== Baker's yeast proteome after inducible ClpXP degradation of ssrA-tagged Hom3, Acc1 or Aro1 (rows 1–210 of 1893) ==

Yeast strains carrying a bacterial ClpXP protease under a doxycycline-inducible Tet-On promoter were grown in minimal defined medium. Each strain had one growth-essential enzyme fused to an ssrA degradation tag, or no tagged protein as a control. The targets were Hom3 (aspartate kinase, threonine and methionine synthesis), Acc1 (acetyl-CoA carboxylase, fatty acid synthesis) and Aro1 (the multifunctional shikimate-pathway enzyme for aromatic amino acids). Uninduced cells were sampled at the moment of induction during exponential growth; induced cultures were sampled 4 h later and again 23 h after inoculation.

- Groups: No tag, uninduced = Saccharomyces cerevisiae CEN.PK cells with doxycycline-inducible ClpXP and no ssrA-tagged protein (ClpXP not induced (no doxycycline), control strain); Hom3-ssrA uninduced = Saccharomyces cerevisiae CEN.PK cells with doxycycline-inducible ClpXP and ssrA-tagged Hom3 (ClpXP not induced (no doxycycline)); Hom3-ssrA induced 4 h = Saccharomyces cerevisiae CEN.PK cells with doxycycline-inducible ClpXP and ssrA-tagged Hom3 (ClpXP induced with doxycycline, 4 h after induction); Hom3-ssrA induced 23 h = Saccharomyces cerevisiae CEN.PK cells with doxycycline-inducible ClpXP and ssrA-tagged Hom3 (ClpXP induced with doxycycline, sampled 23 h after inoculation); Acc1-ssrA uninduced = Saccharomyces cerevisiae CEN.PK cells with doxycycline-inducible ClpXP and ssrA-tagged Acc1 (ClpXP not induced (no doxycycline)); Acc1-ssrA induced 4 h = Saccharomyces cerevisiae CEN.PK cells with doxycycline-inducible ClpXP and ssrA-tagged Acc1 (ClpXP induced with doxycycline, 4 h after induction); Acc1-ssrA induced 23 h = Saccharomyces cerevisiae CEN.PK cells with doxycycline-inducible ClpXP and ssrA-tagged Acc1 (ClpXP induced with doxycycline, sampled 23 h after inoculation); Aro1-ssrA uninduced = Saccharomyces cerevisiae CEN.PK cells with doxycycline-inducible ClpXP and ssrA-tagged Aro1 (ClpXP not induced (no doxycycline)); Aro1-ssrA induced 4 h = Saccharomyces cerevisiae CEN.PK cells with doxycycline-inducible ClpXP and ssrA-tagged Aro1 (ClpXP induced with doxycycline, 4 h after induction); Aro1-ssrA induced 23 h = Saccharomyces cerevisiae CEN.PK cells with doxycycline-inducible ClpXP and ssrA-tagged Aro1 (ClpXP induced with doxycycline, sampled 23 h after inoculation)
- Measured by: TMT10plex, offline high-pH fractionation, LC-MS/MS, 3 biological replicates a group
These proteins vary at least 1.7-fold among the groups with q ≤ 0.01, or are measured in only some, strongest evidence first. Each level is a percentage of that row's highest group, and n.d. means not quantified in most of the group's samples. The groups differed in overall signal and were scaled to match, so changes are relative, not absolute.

Gene,Name,"No tag, uninduced",Hom3-ssrA uninduced,Hom3-ssrA induced 4 h,Hom3-ssrA induced 23 h,Acc1-ssrA uninduced,Acc1-ssrA induced 4 h,Acc1-ssrA induced 23 h,Aro1-ssrA uninduced,Aro1-ssrA induced 4 h,Aro1-ssrA induced 23 h
YRO2,Protein YRO2,2,2,9,42,2,3,48,2,4,100
RPL36B,Large ribosomal subunit protein eL36B,42,43,2,1,100,2,1,86,3,3
BAP3,Valine amino-acid permease,3,3,25,94,4,13,35,4,33,100
RPL25,Large ribosomal subunit protein uL23,82,83,7,4,100,6,3,96,7,7
YGP1,Protein YGP1,3,3,3,26,2,2,100,3,1,62
DAK2,Dihydroxyacetone kinase 2,2,2,3,5,3,2,37,2,2,100
AGP1,General amino acid permease AGP1,9,9,57,100,6,93,59,5,66,32
RPL38,Large ribosomal subunit protein eL38,82,83,12,4,100,13,2,97,12,9
BAT1,"Branched-chain-amino-acid aminotransferase, mitochondrial",10,7,10,80,12,3,11,11,5,100
THI20,Hydroxymethylpyrimidine/phosphomethylpyrimidine kinase THI20,9,9,28,88,9,32,89,11,37,100
TCB3,Tricalbin-3,100,2,6,11,8,9,12,6,9,9
SAM4,Homocysteine S-methyltransferase 2,4,4,26,100,3,7,12,4,12,35
MRH1,Protein MRH1,8,7,24,50,7,23,43,9,31,100
BAP2,Leu/Val/Ile amino-acid permease,14,25,58,79,7,59,47,10,100,46
GPC1,Glycerophosphocholine acyltransferase 1,11,12,30,53,8,34,100,9,28,65
FRE5,Ferric reductase transmembrane component 5,6,8,48,100,3,30,22,4,47,53
HYP2,Eukaryotic translation initiation factor 5A-1,74,77,16,4,100,18,9,92,19,21
HOM6,Homoserine dehydrogenase,89,80,12,6,100,10,16,98,11,17
GCN2,eIF-2-alpha kinase GCN2,13,15,81,97,6,71,57,8,70,100
MRPL6,Large ribosomal subunit protein uL6m,82,76,13,4,100,12,11,100,10,14
URA10,Orotate phosphoribosyltransferase 2,9,10,19,54,7,10,100,12,12,80
COX9,"Cytochrome c oxidase subunit 9, mitochondrial",17,13,33,39,9,33,34,10,38,100
RPS20,Small ribosomal subunit protein uS10,89,95,16,5,100,19,8,94,16,10
GCN4,General control transcription factor GCN4,9,11,100,85,6,14,16,10,30,58
CAR2,Ornithine aminotransferase,15,9,10,43,10,8,62,13,9,100
OLA1,Obg-like ATPase 1,91,85,25,10,100,26,16,98,24,20
YPS1,Aspartic proteinase 3,12,14,36,81,9,31,72,12,28,100
ASC1,Small ribosomal subunit protein RACK1,95,89,19,7,100,25,11,89,20,16
PST1,Cell wall mannoprotein PST1,8,10,10,29,8,12,29,8,13,100
HSP78,"Heat shock protein 78, mitochondrial",11,11,31,91,10,23,64,11,27,100
RPL4B,Large ribosomal subunit protein uL4B,51,45,9,10,100,7,8,81,8,15
YKL023W,Uncharacterized protein YKL023W,13,10,48,100,9,28,49,8,37,62
ZRT1,Zinc-regulated transporter 1,7,8,28,18,2,100,81,1,84,34
SIT1,Siderophore iron transporter 1,21,38,39,77,7,98,61,6,100,42
WBP1,Dolichyl-diphosphooligosaccharide--protein glycosyltransferase subunit WBP1,83,71,11,5,100,11,7,91,13,10
YKL063C,Uncharacterized protein YKL063C,12,13,39,100,9,33,55,9,39,71
AHP1,Peroxiredoxin AHP1,40,50,8,10,71,8,100,66,7,13
LYS14,Lysine biosynthesis regulatory protein LYS14,17,18,68,95,11,45,41,12,54,100
PEP4,Saccharopepsin,11,11,29,100,8,30,81,11,27,100
SER33,D-3-phosphoglycerate dehydrogenase 2,76,70,10,7,100,8,7,88,7,12
RPS16A,Small ribosomal subunit protein uS9A,90,97,22,7,100,24,12,94,21,19
ARG7,"Arginine biosynthesis bifunctional protein ArgJ, mitochondrial",27,24,9,43,30,9,13,31,9,100
REX2,"Oligoribonuclease, mitochondrial",11,10,29,100,5,23,52,9,24,51
RPL1A,Large ribosomal subunit protein uL1A,97,81,17,8,97,18,10,100,17,16
DRE2,Fe-S cluster assembly protein DRE2,63,44,12,5,100,12,7,80,12,11
ENT2,Epsin-2,13,15,41,100,12,31,76,12,35,75
TSL1,Trehalose synthase complex regulatory subunit TSL1,10,11,25,96,13,10,59,17,18,100
GDI1,Rab GDP-dissociation inhibitor,80,70,17,10,100,18,23,98,21,14
GAS5,"1,3-beta-glucanosyltransferase GAS5",100,89,34,9,90,60,3,100,76,12
YGL108C,Uncharacterized protein YGL108C,7,8,33,100,6,24,28,5,32,96
PRB1,Cerevisin,11,11,41,100,8,45,54,8,42,96
ACC1,Acetyl-CoA carboxylase,89,89,60,40,97,22,13,100,62,55
FUN19,SWIRM domain-containing protein FUN19,6,5,17,100,6,12,95,6,8,84
TOM71,Protein TOM71,29,25,87,100,15,83,82,16,84,99
YCR090C,UPF0587 protein YCR090C,68,88,19,13,100,15,11,91,19,17
RPS28B,Small ribosomal subunit protein eS28B,99,93,25,7,100,35,9,96,28,17
YLR179C,Uncharacterized protein YLR179C,86,100,19,5,77,21,7,76,18,11
MAL32,Alpha-glucosidase MAL32,12,17,11,48,41,12,100,46,9,73
RPS12,Small ribosomal subunit protein eS12,88,100,28,8,72,37,19,68,25,18
INO1,Inositol-3-phosphate synthase,12,10,18,29,10,9,68,19,12,100
HMO1,High mobility group protein 1,16,17,56,100,11,38,62,14,44,88
THO1,Protein THO1,83,90,15,4,100,19,5,98,15,11
IMD4,Inosine-5'-monophosphate dehydrogenase 4,87,62,21,12,100,17,16,94,17,18
YGR026W,Uncharacterized membrane protein YGR026W,100,58,11,16,61,26,12,55,62,15
ZEO1,Protein ZEO1,33,22,7,6,100,6,5,81,6,34
TRR1,Thioredoxin reductase 1,100,90,29,10,90,33,15,91,23,14
RPL36A,Large ribosomal subunit protein eL36A,63,66,11,11,99,16,9,100,19,13
MET16,Phosphoadenosine phosphosulfate reductase,59,49,7,5,100,5,5,91,6,9
SUB1,RNA polymerase II transcriptional coactivator SUB1,18,17,49,78,13,61,100,12,51,52
YPS3,Aspartic proteinase yapsin-3,8,11,29,70,8,26,100,10,18,32
FTH1,Iron transporter FTH1,23,26,71,100,16,69,62,19,82,85
SLF1,Protein SLF1,14,14,44,100,9,55,84,10,46,71
FRE1,Ferric/cupric reductase transmembrane component 1,20,25,48,48,13,100,96,12,86,30
ALK1,Serine/threonine-protein kinase Haspin homolog ALK1,21,20,28,50,17,92,100,16,90,73
DGK1,CTP-dependent diacylglycerol kinase 1,16,16,38,77,11,38,58,12,46,100
RPS7B,Small ribosomal subunit protein eS7B,71,62,16,10,100,9,30,88,10,15
PLB1,Lysophospholipase 1,13,16,35,82,12,24,45,14,30,100
DSS4,Protein DSS4,29,27,97,66,12,81,42,12,100,46
STR2,Cystathionine gamma-synthase,8,8,31,99,7,16,26,9,23,100
ARG2,"Amino-acid acetyltransferase, mitochondrial",11,12,36,100,10,22,32,13,35,65
MRH4,"ATP-dependent RNA helicase MRH4, mitochondrial",11,14,31,73,10,36,64,7,40,100
ORC2,Origin recognition complex subunit 2,19,18,62,89,14,57,53,13,74,100
HSP30,30 kDa heat shock protein,8,11,16,25,10,13,39,16,9,100
SSU1,Sulfite efflux pump SSU1,7,8,29,100,6,7,14,7,11,24
RPL20A,Large ribosomal subunit protein eL20A,90,86,35,8,100,29,10,94,24,12
RPL24B,Large ribosomal subunit protein eL24B,87,100,13,7,100,12,15,80,10,17
SBH1,Protein transport protein SBH1,77,82,16,6,100,14,9,97,14,13
ARG3,Ornithine carbamoyltransferase,10,11,26,30,13,18,18,25,25,100
UBC7,Ubiquitin-conjugating enzyme E2 7,17,9,36,100,8,48,68,10,45,91
UGA1,4-aminobutyrate aminotransferase,12,11,33,75,12,27,85,14,26,100
LSC2,"Succinate--CoA ligase [ADP-forming] subunit beta, mitochondrial",12,12,35,100,11,30,82,11,36,94
GSP1,GTP-binding nuclear protein GSP1/CNR1,80,81,25,8,100,22,20,95,21,24
YAT1,Putative mitochondrial carnitine O-acetyltransferase,12,13,28,72,14,18,14,17,26,100
OPI3,Phosphatidyl-N-methylethanolamine N-methyltransferase,17,23,63,88,16,38,100,18,58,95
HOM3,Aspartokinase,92,70,12,10,100,25,22,90,27,27
ECT1,Ethanolamine-phosphate cytidylyltransferase,27,31,28,10,31,42,14,27,100,11
LPL1,Lipid droplet phospholipase 1,18,19,45,99,16,37,67,17,47,100
SUP35,Eukaryotic peptide chain release factor GTP-binding subunit,76,71,22,16,100,22,20,91,22,23
GPP1,Glycerol-1-phosphate phosphohydrolase 1,93,77,15,12,100,17,13,97,13,18
YCP4,Flavoprotein-like protein YCP4,90,65,100,10,91,66,11,84,100,24
RNA1,Ran GTPase-activating protein 1,82,66,32,10,100,31,20,94,23,17
RTT103,Regulator of Ty1 transposition protein 103,16,18,45,92,15,42,63,15,48,100
ARG1,Argininosuccinate synthase,65,58,27,24,100,16,13,91,20,23
GSC2,"1,3-beta-glucan synthase component GSC2",12,15,31,97,13,34,100,17,22,24
SYP1,Suppressor of yeast profilin deletion,13,12,31,65,11,39,45,12,48,100
MET14,Adenylyl-sulfate kinase,77,80,20,10,100,25,14,99,23,18
YJU3,Monoglyceride lipase,80,59,15,16,89,15,20,100,14,20
SSS1,Protein transport protein SSS1,96,91,28,6,96,38,28,100,32,19
YMR099C,Glucose-6-phosphate 1-epimerase,80,100,25,6,99,16,27,93,14,25
ECM4,Glutathione S-transferase omega-like 2,11,12,39,75,12,28,50,15,34,100
FSF1,Sideroflexin FSF1,60,59,20,25,100,15,24,92,16,27
RPS7A,Small ribosomal subunit protein eS7A,82,86,16,7,90,17,7,100,17,14
SLM1,"Phosphatidylinositol 4,5-bisphosphate-binding protein SLM1",20,18,48,100,17,50,76,18,55,84
ATP2,"ATP synthase subunit beta, mitochondrial",15,14,34,100,10,37,74,13,38,82
YMR074C,Uncharacterized protein YMR074C,27,24,93,92,19,100,72,19,74,72
BMH1,Protein BMH1,56,68,9,4,100,7,9,88,13,13
SHE9,"Sensitive to high expression protein 9, mitochondrial",15,13,46,100,12,40,77,13,50,84
FRS1,Phenylalanine--tRNA ligase beta subunit,56,48,15,16,100,11,22,88,13,23
ERG20,Farnesyl pyrophosphate synthase,85,94,33,7,100,44,29,92,34,17
SUI1,Eukaryotic translation initiation factor eIF-1,74,69,9,9,100,8,12,96,10,18
YBR056W,Uncharacterized glycosyl hydrolase YBR056W,17,18,35,67,14,39,100,15,37,70
YJL213W,Uncharacterized protein YJL213W,12,12,40,100,14,28,42,12,28,88
RPL37B,Large ribosomal subunit protein eL37B,96,100,67,28,98,64,14,89,66,34
TMT1,Trans-aconitate 3-methyltransferase,21,26,100,83,15,23,14,20,51,46
SRL2,Protein SRL2,23,25,65,91,17,67,100,19,77,88
DIC1,Mitochondrial dicarboxylate transporter,30,34,66,100,23,76,96,25,82,87
ENB1,Siderophore iron transporter ENB1,32,41,99,100,18,93,87,18,98,80
HXT2,High-affinity glucose transporter HXT2,65,53,19,10,100,39,20,91,37,7
CDC19,Pyruvate kinase 1,93,88,28,18,100,31,35,96,28,34
SQT1,Ribosome assembly protein SQT1,87,100,39,3,94,35,12,80,30,13
AGP2,General amino acid permease AGP2,19,25,48,100,17,50,55,19,82,54
RPL42A,Large ribosomal subunit protein eL42A,34,33,100,87,23,91,56,20,98,91
ARO8,Aromatic/aminoadipate aminotransferase 1,16,14,24,94,14,16,21,13,19,100
RPL30,Large ribosomal subunit protein eL30,91,100,41,5,90,37,19,94,36,18
GCD11,Eukaryotic translation initiation factor 2 subunit gamma,100,88,25,13,90,29,17,85,28,21
SAH1,Adenosylhomocysteinase,84,79,34,16,100,36,31,89,33,29
TY2B-LR1,Transposon Ty2-LR1 Gag-Pol polyprotein,21,25,41,26,24,93,100,19,57,40
LCL2,Long chronological lifespan protein 2,20,19,58,72,13,75,65,14,70,100
DLD3,D-2-hydroxyglutarate--pyruvate transhydrogenase DLD3,70,64,24,15,100,23,22,92,21,27
PIC2,Mitochondrial phosphate carrier protein 2,16,19,29,69,19,17,65,26,22,100
RRP14,Ribosomal RNA-processing protein 14,20,18,60,98,19,62,66,18,57,100
TAF14,Transcription initiation factor TFIID subunit 14,83,79,26,14,98,20,15,100,51,29
MCK1,Protein kinase MCK1,86,88,26,16,100,27,23,95,27,28
ODC2,Mitochondrial 2-oxodicarboxylate carrier 2,93,90,33,19,93,33,25,100,32,27
RPS10B,Small ribosomal subunit protein eS10B,85,65,32,14,100,35,26,95,34,18
EGH1,Ergosteryl-beta-glucosidase,13,15,42,81,12,35,49,15,48,100
POR1,Non-selective voltage-gated ion channel 1,12,12,10,17,11,7,100,13,5,30
TDH1,Glyceraldehyde-3-phosphate dehydrogenase 1,17,15,16,28,21,10,100,31,13,66
REX4,RNA exonuclease 4,87,73,20,10,100,22,15,92,19,17
RPS1A,Small ribosomal subunit protein eS1A,100,96,40,9,89,42,19,87,42,17
CCT2,T-complex protein 1 subunit beta,96,100,47,11,85,53,30,87,40,22
TSR4,20S rRNA accumulation protein 4,63,66,18,17,92,19,14,100,15,21
OST3,Dolichyl-diphosphooligosaccharide--protein glycosyltransferase subunit 3,20,23,46,67,18,45,62,18,50,100
YPT1,GTP-binding protein YPT1,83,99,34,13,99,31,27,100,29,16
SHM2,"Serine hydroxymethyltransferase, cytosolic",69,56,28,15,100,33,23,86,28,23
FET3,Iron transport multicopper oxidase FET3,26,32,42,35,13,80,15,14,100,21
FET4,Low-affinity Fe(2+) transport protein,29,37,21,18,24,100,63,23,65,18
SEC8,Exocyst complex component SEC8,25,26,67,100,24,55,81,24,69,100
YMR178W,Uncharacterized protein YMR178W,24,20,50,72,17,55,64,18,61,100
PTM1,Membrane protein PTM1,22,25,60,99,22,59,81,21,67,100
YGR237C,Uncharacterized protein YGR237C,20,21,57,100,14,54,76,16,58,86
ASF1,Histone chaperone ASF1,55,100,26,13,85,25,14,74,27,21
ERG1,Squalene epoxidase ERG1,85,83,28,16,81,27,19,100,39,16
SEC20,Protein transport protein SEC20,21,25,62,100,21,58,82,25,60,87
RTT106,Histone chaperone RTT106,70,94,17,8,100,15,15,99,16,23
SKP2,F-box protein SKP2,22,22,72,100,17,48,36,19,51,58
RAD1,DNA repair protein RAD1,18,18,39,81,15,39,57,19,46,100
PDE1,"3',5'-cyclic-nucleotide phosphodiesterase 1",12,13,40,57,10,24,29,12,27,100
SPE1,Ornithine decarboxylase,100,78,33,36,95,34,16,95,33,13
ADE17,Bifunctional purine biosynthesis protein ADE17,91,92,23,9,100,21,21,100,18,13
DOA4,Ubiquitin carboxyl-terminal hydrolase 4,22,21,53,87,16,57,79,14,54,100
RRP1,Ribosomal RNA-processing protein 1,18,17,48,100,16,34,53,17,37,56
BAS1,Myb-like DNA-binding protein BAS1,18,19,48,91,19,39,46,21,46,100
INA22,Inner membrane assembly complex subunit 22,21,23,61,97,20,59,75,21,58,100
PER33,Pore and endoplasmic reticulum protein of 33 kDa,22,25,53,98,20,54,85,18,50,100
ACS2,Acetyl-coenzyme A synthetase 2,100,78,24,20,89,27,25,95,20,20
YNK1,Nucleoside diphosphate kinase,13,13,34,72,11,29,46,13,37,100
MGA2,Protein MGA2,16,19,25,34,16,92,100,17,42,28
FTR1,Plasma membrane iron permease,28,35,57,54,17,88,81,17,100,28
ENT4,Epsin-4,19,21,45,100,16,39,59,17,49,87
RPS23A,Small ribosomal subunit protein uS12A,27,27,56,70,24,53,59,22,62,100
LSM7,LSM complex subunit LSM7,26,28,61,100,20,58,79,23,50,61
SWP82,SWI/SNF global transcription activator complex subunit SWP82,20,21,61,100,19,53,68,19,53,77
HMX1,Heme-binding protein HMX1,23,35,70,56,14,98,100,14,99,62
BI3,Cytochrome b mRNA maturase bI3,22,22,37,63,20,35,54,20,42,100
COX2,Cytochrome c oxidase subunit 2,24,28,42,58,21,42,63,22,48,100
YMR027W,Damage-control phosphatase YMR027W,80,91,43,22,100,38,33,93,37,31
WTM1,Transcriptional modulator WTM1,100,68,23,22,96,20,16,91,20,22
GLK1,Glucokinase-1,11,10,22,61,15,20,83,16,22,100
MST28,Multicopy suppressor of SEC21 protein 28,20,22,47,48,14,50,68,18,52,100
DPM1,Dolichol-phosphate mannosyltransferase,82,71,24,26,100,20,36,90,24,41
RLI1,Translation initiation factor RLI1,98,91,33,23,100,33,26,97,32,32
BUD6,Bud site selection protein 6,85,76,28,41,98,25,19,100,28,26
PYP1,Polyol phosphate phosphatase PYP1,86,98,46,21,100,52,33,98,40,33
PHO2,Regulatory protein PHO2,23,26,52,73,21,52,83,20,61,100
VCX1,Vacuolar calcium ion transporter,27,28,57,85,24,53,64,24,63,100
PHO88,SRP-independent targeting protein 3,100,65,37,10,93,49,42,88,36,24
HEK2,Heterogeneous nuclear rnp K-like protein 2,73,82,35,22,94,36,31,100,27,28
SPE3,Spermidine synthase SPE3,93,100,39,8,84,32,34,84,31,26
FOB1,DNA replication fork-blocking protein FOB1,87,98,26,13,100,38,16,86,28,19
ENT3,Epsin-3,25,26,53,63,22,59,100,23,59,50
FUI1,Uridine permease,100,94,15,18,84,35,13,89,19,24
OST2,Dolichyl-diphosphooligosaccharide--protein glycosyltransferase subunit OST2,33,33,85,85,20,86,100,25,86,91
RPL34B,Large ribosomal subunit protein eL34B,100,90,48,14,78,49,16,82,52,13
DIM1,Dimethyladenosine transferase,88,82,40,24,100,41,28,97,43,27
NPL6,Chromatin structure-remodeling complex subunit RSC7,81,77,27,17,100,25,21,97,29,24
BGL2,"Glucan 1,3-beta-glucosidase",19,23,42,100,19,49,82,19,37,54
NBP1,NAP1-binding protein,25,24,48,79,21,51,100,23,51,75
COX5B,"Cytochrome c oxidase subunit 5B, mitochondrial",21,23,60,74,18,30,41,22,49,100
YOL057W,Probable dipeptidyl peptidase 3,76,74,24,16,87,26,26,100,20,27

Ribosomal proteins and translation factors such as RPL36B, RPL25, HYP2 and ASC1 are highest in the uninduced groups and drop sharply after induction, fitting the growth arrest. Amino acid permeases (BAP2, BAP3, AGP1) and the starvation regulators GCN2 and GCN4 rise after induction, and stress and stationary-phase proteins such as YRO2, YGP1 and DAK2 peak in the 23 h samples. Uninduced cells were harvested earlier in the culture than the induced ones, so part of the difference reflects culture age and density as well as ClpXP activity.